**Whole-cell proteome of wild-type and fpt1Δ Saccharomyces cerevisiae in glucose and after a shift to glycerol at 37°C [1-98 of 394]**

Yeast BY4741 cells, either wild type or lacking FPT1, were grown to mid-log phase in rich glucose medium (YEPD). Half of each culture was then moved to rich glycerol medium (YEPgly) at 37°C for two hours, which forces a switch from fermentation to respiration and also adds a temperature rise. Fpt1 is a protein of previously unknown function that binds tRNA genes and other genes transcribed by RNA polymerase III. It is needed for efficient eviction of that polymerase when nutrients change.

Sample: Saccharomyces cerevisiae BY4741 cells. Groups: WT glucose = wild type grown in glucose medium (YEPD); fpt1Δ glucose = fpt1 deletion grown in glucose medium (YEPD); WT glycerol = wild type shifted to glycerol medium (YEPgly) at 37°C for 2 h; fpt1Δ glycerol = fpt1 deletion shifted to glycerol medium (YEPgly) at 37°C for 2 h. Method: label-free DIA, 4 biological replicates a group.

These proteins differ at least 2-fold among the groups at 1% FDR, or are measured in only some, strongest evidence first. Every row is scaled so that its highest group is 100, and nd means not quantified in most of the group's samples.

  TMA10 – Translation machinery-associated protein 10 [Q06177]	WT glucose = <1, fpt1Δ glucose = <1, WT glycerol = 100, fpt1Δ glycerol = 98
  ISF1 – Increasing suppression factor 1 [P32488]	WT glucose = <1, fpt1Δ glucose = 3, WT glycerol = 100, fpt1Δ glycerol = 91
  YNL194C – Uncharacterized plasma membrane protein YNL194C [P40169]	WT glucose = 4, fpt1Δ glucose = 4, WT glycerol = 100, fpt1Δ glycerol = 91
  NCE103 – Carbonic anhydrase [P53615]	WT glucose = 5, fpt1Δ glucose = 6, WT glycerol = 100, fpt1Δ glycerol = 89
  RGI2 – Respiratory growth induced protein 2 [P40188]	WT glucose = <1, fpt1Δ glucose = 2, WT glycerol = 100, fpt1Δ glycerol = 93
  STF2 – ATPase-stabilizing factor 15 kDa protein [P16965]	WT glucose = 5, fpt1Δ glucose = 5, WT glycerol = 100, fpt1Δ glycerol = 94
  MLF3 – Protein MLF3 [P32047]	WT glucose = 98, fpt1Δ glucose = 100, WT glycerol = 6, fpt1Δ glycerol = 5
  ADH2 – Alcohol dehydrogenase 2 [P00331]	WT glucose = 4, fpt1Δ glucose = 3, WT glycerol = 100, fpt1Δ glycerol = 77
  ACS1 – Acetyl-coenzyme A synthetase 1 [Q01574]	WT glucose = 3, fpt1Δ glucose = 2, WT glycerol = 100, fpt1Δ glycerol = 85
  ALD4 – Potassium-activated aldehyde dehydrogenase, mitochondrial [P46367]	WT glucose = 8, fpt1Δ glucose = 8, WT glycerol = 100, fpt1Δ glycerol = 90
  BDH2 – Probable diacetyl reductase [(R)-acetoin forming] 2 [P39713]	WT glucose = 7, fpt1Δ glucose = 8, WT glycerol = 100, fpt1Δ glycerol = 100
  RGI1 – Respiratory growth induced protein 1 [P40043]	WT glucose = 8, fpt1Δ glucose = 9, WT glycerol = 100, fpt1Δ glycerol = 92
  HBT1 – Protein HBT1 [Q07653]	WT glucose = 5, fpt1Δ glucose = 5, WT glycerol = 100, fpt1Δ glycerol = 92
  PUT1 – Proline dehydrogenase, mitochondrial [P09368]	WT glucose = 2, fpt1Δ glucose = nd, WT glycerol = 95, fpt1Δ glycerol = 100
  YNL195C – Uncharacterized protein YNL195C [P40168]	WT glucose = 3, fpt1Δ glucose = 2, WT glycerol = 96, fpt1Δ glycerol = 100
  YBR085C-A – Uncharacterized protein YBR085C-A [O43137]	WT glucose = 9, fpt1Δ glucose = 10, WT glycerol = 93, fpt1Δ glycerol = 100
  FCY2 – Purine-cytosine permease FCY2 [P17064]	WT glucose = 99, fpt1Δ glucose = 100, WT glycerol = 10, fpt1Δ glycerol = 8
  NQM1 – Transaldolase NQM1 [P53228]	WT glucose = 9, fpt1Δ glucose = 9, WT glycerol = 100, fpt1Δ glycerol = 91
  POT1 – 3-ketoacyl-CoA thiolase, peroxisomal [P27796]	WT glucose = 9, fpt1Δ glucose = 7, WT glycerol = 100, fpt1Δ glycerol = 93
  ADY2 – Accumulation of dyads protein 2 [P25613]	WT glucose = 2, fpt1Δ glucose = nd, WT glycerol = 100, fpt1Δ glycerol = 91
  YMR181C – Uncharacterized protein YMR181C [Q03231]	WT glucose = nd, fpt1Δ glucose = 4, WT glycerol = 83, fpt1Δ glycerol = 100
  AIM17 – Probable oxidoreductase AIM17 [P23180]	WT glucose = 15, fpt1Δ glucose = 16, WT glycerol = 99, fpt1Δ glycerol = 100
  HXT6/HXT7 – High-affinity hexose transporter HXT6 [P39003]	WT glucose = 9, fpt1Δ glucose = 9, WT glycerol = 99, fpt1Δ glycerol = 100
  SUC2 – Invertase 2 [P00724]	WT glucose = 11, fpt1Δ glucose = 11, WT glycerol = 99, fpt1Δ glycerol = 100
  SST2 – Protein SST2 [P11972]	WT glucose = 100, fpt1Δ glucose = 96, WT glycerol = 11, fpt1Δ glycerol = 11
  MBR1 – Mitochondrial biogenesis regulation protein 1 [P23493]	WT glucose = 8, fpt1Δ glucose = 7, WT glycerol = 100, fpt1Δ glycerol = 94
  ARO10 – Transaminated amino acid decarboxylase [Q06408]	WT glucose = 10, fpt1Δ glucose = 9, WT glycerol = 100, fpt1Δ glycerol = 81
  YKL187C – Uncharacterized protein YKL187C [P34231]	WT glucose = 5, fpt1Δ glucose = 2, WT glycerol = 100, fpt1Δ glycerol = 77
  CCW12 – Covalently-linked cell wall protein 12 [Q12127]	WT glucose = 100, fpt1Δ glucose = 88, WT glycerol = 9, fpt1Δ glycerol = 9
  CSR2 – Transcription factor CSR2 [Q12734]	WT glucose = 3, fpt1Δ glucose = nd, WT glycerol = 96, fpt1Δ glycerol = 100
  CAT8 – Regulatory protein CAT8 [P39113]	WT glucose = 8, fpt1Δ glucose = 7, WT glycerol = 100, fpt1Δ glycerol = 97
  SSA4 – Heat shock protein SSA4 [P22202]	WT glucose = 18, fpt1Δ glucose = 16, WT glycerol = 100, fpt1Δ glycerol = 94
  DCS2 – Inactive diphosphatase DCS2 [Q12123]	WT glucose = 13, fpt1Δ glucose = 15, WT glycerol = 100, fpt1Δ glycerol = 92
  HSP12 – 12 kDa heat shock protein [P22943]	WT glucose = 11, fpt1Δ glucose = 10, WT glycerol = 100, fpt1Δ glycerol = 98
  PHO84 – Inorganic phosphate transporter PHO84 [P25297]	WT glucose = 95, fpt1Δ glucose = 100, WT glycerol = 15, fpt1Δ glycerol = 13
  TMA17 – Translation machinery-associated protein 17 [Q12513]	WT glucose = 13, fpt1Δ glucose = 14, WT glycerol = 100, fpt1Δ glycerol = 100
  IGD1 – Inhibitor of glycogen debranching 1 [P43598]	WT glucose = 13, fpt1Δ glucose = 11, WT glycerol = 99, fpt1Δ glycerol = 100
  RTN2 – Reticulon-like protein 2 [Q12443]	WT glucose = 9, fpt1Δ glucose = 9, WT glycerol = 100, fpt1Δ glycerol = 90
  GCY1 – Glycerol 2-dehydrogenase (NADP(+)) [P14065]	WT glucose = 13, fpt1Δ glucose = 14, WT glycerol = 100, fpt1Δ glycerol = 87
  RTC3 – Restriction of telomere capping protein 3 [P38804]	WT glucose = 15, fpt1Δ glucose = 14, WT glycerol = 100, fpt1Δ glycerol = 92
  ISU2 – Iron sulfur cluster assembly protein 2, mitochondrial [Q12056]	WT glucose = 99, fpt1Δ glucose = 100, WT glycerol = 11, fpt1Δ glycerol = 12
  CYB2 – L-lactate dehydrogenase (cytochrome) [P00175]	WT glucose = 15, fpt1Δ glucose = 10, WT glycerol = 100, fpt1Δ glycerol = 80
  ALD3 – Aldehyde dehydrogenase [NAD(P)+] 2 [P54114]	WT glucose = 9, fpt1Δ glucose = 8, WT glycerol = 98, fpt1Δ glycerol = 100
  SPS19 – Peroxisomal 2,4-dienoyl-CoA reductase SPS19 [(3E)-enoyl-CoA-producing] [P32573]	WT glucose = 19, fpt1Δ glucose = 18, WT glycerol = 100, fpt1Δ glycerol = 83
  TSL1 – Trehalose synthase complex regulatory subunit TSL1 [P38427]	WT glucose = 17, fpt1Δ glucose = 18, WT glycerol = 100, fpt1Δ glycerol = 96
  CTA1 – Peroxisomal catalase A [P15202]	WT glucose = 9, fpt1Δ glucose = 5, WT glycerol = 100, fpt1Δ glycerol = 87
  PGM2 – Phosphoglucomutase 2 [P37012]	WT glucose = 16, fpt1Δ glucose = 17, WT glycerol = 99, fpt1Δ glycerol = 100
  STE6 – Alpha-factor-transporting ATPase [P12866]	WT glucose = 100, fpt1Δ glucose = 89, WT glycerol = 5, fpt1Δ glycerol = 9
  DOT6 – Transcriptional regulatory protein DOT6 [P40059]	WT glucose = 100, fpt1Δ glucose = 97, WT glycerol = 20, fpt1Δ glycerol = 20
  MSC1 – Meiotic sister chromatid recombination protein 1 [Q03104]	WT glucose = 18, fpt1Δ glucose = 17, WT glycerol = 100, fpt1Δ glycerol = 91
  SOL4 – 6-phosphogluconolactonase 4 [P53315]	WT glucose = 18, fpt1Δ glucose = 15, WT glycerol = 100, fpt1Δ glycerol = 98
  GUT1 – Glycerol kinase [P32190]	WT glucose = 20, fpt1Δ glucose = 10, WT glycerol = 100, fpt1Δ glycerol = 76
  MKT1 – Post-transcriptional regulator MKT1 [P40850]	WT glucose = 94, fpt1Δ glucose = 100, WT glycerol = 14, fpt1Δ glycerol = 16
  HEF3 – Elongation factor 3B [P53978]	WT glucose = 21, fpt1Δ glucose = 11, WT glycerol = 100, fpt1Δ glycerol = 81
  AAH1 – Adenine deaminase [P53909]	WT glucose = 100, fpt1Δ glucose = 94, WT glycerol = 26, fpt1Δ glycerol = 26
  HXK1 – Hexokinase-1 [P04806]	WT glucose = 23, fpt1Δ glucose = 25, WT glycerol = 98, fpt1Δ glycerol = 100
  GIP2 – GLC7-interacting protein 2 [P40036]	WT glucose = 13, fpt1Δ glucose = 14, WT glycerol = 100, fpt1Δ glycerol = 97
  BDH1 – (R,R)-butanediol dehydrogenase [P39714]	WT glucose = 24, fpt1Δ glucose = 23, WT glycerol = 99, fpt1Δ glycerol = 100
  HXT5 – Probable glucose transporter HXT5 [P38695]	WT glucose = 19, fpt1Δ glucose = 13, WT glycerol = 100, fpt1Δ glycerol = 89
  YML131W – Uncharacterized membrane protein YML131W [Q03102]	WT glucose = 27, fpt1Δ glucose = 27, WT glycerol = 100, fpt1Δ glycerol = 97
  GDB1 – Glycogen debranching enzyme [Q06625]	WT glucose = 15, fpt1Δ glucose = 18, WT glycerol = 100, fpt1Δ glycerol = 100
  YMR196W – Uncharacterized protein YMR196W [Q04336]	WT glucose = 21, fpt1Δ glucose = 25, WT glycerol = 100, fpt1Δ glycerol = 96
  YLR413W – Cell membrane protein YLR413W [Q06689]	WT glucose = 98, fpt1Δ glucose = 100, WT glycerol = 23, fpt1Δ glycerol = 23
  CYC7 – Cytochrome c isoform 2 [P00045]	WT glucose = 15, fpt1Δ glucose = 16, WT glycerol = 94, fpt1Δ glycerol = 100
  IDP3 – Isocitrate dehydrogenase [NADP] [P53982]	WT glucose = 16, fpt1Δ glucose = 16, WT glycerol = 100, fpt1Δ glycerol = 82
  SCP1 – Transgelin [Q08873]	WT glucose = 100, fpt1Δ glucose = 100, WT glycerol = 18, fpt1Δ glycerol = 20
  NDE2 – External NADH-ubiquinone oxidoreductase 2, mitochondrial [Q07500]	WT glucose = 4, fpt1Δ glucose = nd, WT glycerol = 100, fpt1Δ glycerol = 69
  HIP1 – Histidine permease [P06775]	WT glucose = 94, fpt1Δ glucose = 100, WT glycerol = 19, fpt1Δ glycerol = 15
  HSP78 – Heat shock protein 78, mitochondrial [P33416]	WT glucose = 31, fpt1Δ glucose = 31, WT glycerol = 100, fpt1Δ glycerol = 99
  ADR1 – Regulatory protein ADR1 [P07248]	WT glucose = 22, fpt1Δ glucose = 23, WT glycerol = 100, fpt1Δ glycerol = 100
  PET10 – Protein PET10 [P36139]	WT glucose = 25, fpt1Δ glucose = 26, WT glycerol = 100, fpt1Δ glycerol = 93
  GLK1 – Glucokinase-1 [P17709]	WT glucose = 27, fpt1Δ glucose = 29, WT glycerol = 100, fpt1Δ glycerol = 91
  TFS1 – Carboxypeptidase Y inhibitor [P14306]	WT glucose = 21, fpt1Δ glucose = 22, WT glycerol = 100, fpt1Δ glycerol = 94
  GUT2 – Glycerol-3-phosphate dehydrogenase, mitochondrial [P32191]	WT glucose = 23, fpt1Δ glucose = 21, WT glycerol = 100, fpt1Δ glycerol = 89
  HSP104 – Heat shock protein 104 [P31539]	WT glucose = 28, fpt1Δ glucose = 30, WT glycerol = 100, fpt1Δ glycerol = 99
  GPH1 – Glycogen phosphorylase [P06738]	WT glucose = 19, fpt1Δ glucose = 23, WT glycerol = 100, fpt1Δ glycerol = 97
  UIP4 – ULP1-interacting protein 4 [Q08926]	WT glucose = 21, fpt1Δ glucose = 19, WT glycerol = 100, fpt1Δ glycerol = 96
  PRM8 – Pheromone-regulated membrane protein 8 [P53174]	WT glucose = 22, fpt1Δ glucose = 21, WT glycerol = 100, fpt1Δ glycerol = 98
  GND2 – 6-phosphogluconate dehydrogenase, decarboxylating 2 [P53319]	WT glucose = 16, fpt1Δ glucose = 17, WT glycerol = 100, fpt1Δ glycerol = 91
  FOX2 – Peroxisomal hydratase-dehydrogenase-epimerase [Q02207]	WT glucose = 11, fpt1Δ glucose = 16, WT glycerol = 100, fpt1Δ glycerol = 95
  FRE1 – Ferric/cupric reductase transmembrane component 1 [P32791]	WT glucose = 100, fpt1Δ glucose = 86, WT glycerol = 10, fpt1Δ glycerol = 10
  PDH1 – Probable 2-methylcitrate dehydratase [Q12428]	WT glucose = 13, fpt1Δ glucose = 15, WT glycerol = 100, fpt1Δ glycerol = 80
  JJJ3 – Diphthamide biosynthesis protein 4 [P47138]	WT glucose = 100, fpt1Δ glucose = 83, WT glycerol = 15, fpt1Δ glycerol = 16
  PIR1 – Cell wall mannoprotein PIR1 [Q03178]	WT glucose = 100, fpt1Δ glucose = 99, WT glycerol = 18, fpt1Δ glycerol = 13
  ECI1 – 3,2-trans-enoyl-CoA isomerase [Q05871]	WT glucose = 25, fpt1Δ glucose = 19, WT glycerol = 94, fpt1Δ glycerol = 100
  GDH1 – NADP-specific glutamate dehydrogenase 1 [P07262]	WT glucose = 100, fpt1Δ glucose = 93, WT glycerol = 29, fpt1Δ glycerol = 34
  YNR034W-A – Uncharacterized protein YNR034W-A [Q3E841]	WT glucose = 20, fpt1Δ glucose = 23, WT glycerol = 100, fpt1Δ glycerol = 99
  CIS3 – Cell wall mannoprotein CIS3 [P47001]	WT glucose = 100, fpt1Δ glucose = 93, WT glycerol = 24, fpt1Δ glycerol = 24
  STF1 – F(1)-ATPase inhibitor STF1, mitochondrial [P01098]	WT glucose = 28, fpt1Δ glucose = 20, WT glycerol = 100, fpt1Δ glycerol = 85
  TAT1 – Valine/tyrosine/tryptophan amino-acid permease 1 [P38085]	WT glucose = 100, fpt1Δ glucose = 92, WT glycerol = 27, fpt1Δ glycerol = 22
  RMT2 – Protein arginine N-methyltransferase 2 [Q03305]	WT glucose = 100, fpt1Δ glucose = 97, WT glycerol = 32, fpt1Δ glycerol = 28
  FMP16 – Protein FMP16, mitochondrial [Q12497]	WT glucose = 19, fpt1Δ glucose = 14, WT glycerol = 100, fpt1Δ glycerol = 98
  GOR1 – Glyoxylate reductase 1 [P53839]	WT glucose = 27, fpt1Δ glucose = 27, WT glycerol = 100, fpt1Δ glycerol = 90
  PAI3 – Protease A inhibitor 3 [P01094]	WT glucose = 22, fpt1Δ glucose = 15, WT glycerol = 100, fpt1Δ glycerol = 85
  YGR127W – Uncharacterized protein YGR127W [P53275]	WT glucose = 21, fpt1Δ glucose = 22, WT glycerol = 100, fpt1Δ glycerol = 96
  HFD1 – Fatty aldehyde dehydrogenase HFD1 [Q04458]	WT glucose = 28, fpt1Δ glucose = 28, WT glycerol = 100, fpt1Δ glycerol = 100
  SCW11 – Probable family 17 glucosidase SCW11 [P53189]	WT glucose = 97, fpt1Δ glucose = 100, WT glycerol = 31, fpt1Δ glycerol = 34
  ARO9 – Aromatic amino acid aminotransferase 2 [P38840]	WT glucose = 29, fpt1Δ glucose = 26, WT glycerol = 100, fpt1Δ glycerol = 94

The proteins that peak after the shift are mostly ones normally held off by glucose repression: ADH2, ACS1, ALD4, POT1, SUC2, the high-affinity hexose transporters HXT6/HXT7 and the activator CAT8. The respiratory growth proteins RGI1 and RGI2 also rise. The shift combines glycerol with 37°C, so some changes may be heat responses rather than carbon-source effects. Among the leading rows, wild-type and fpt1Δ cells look much alike within each condition.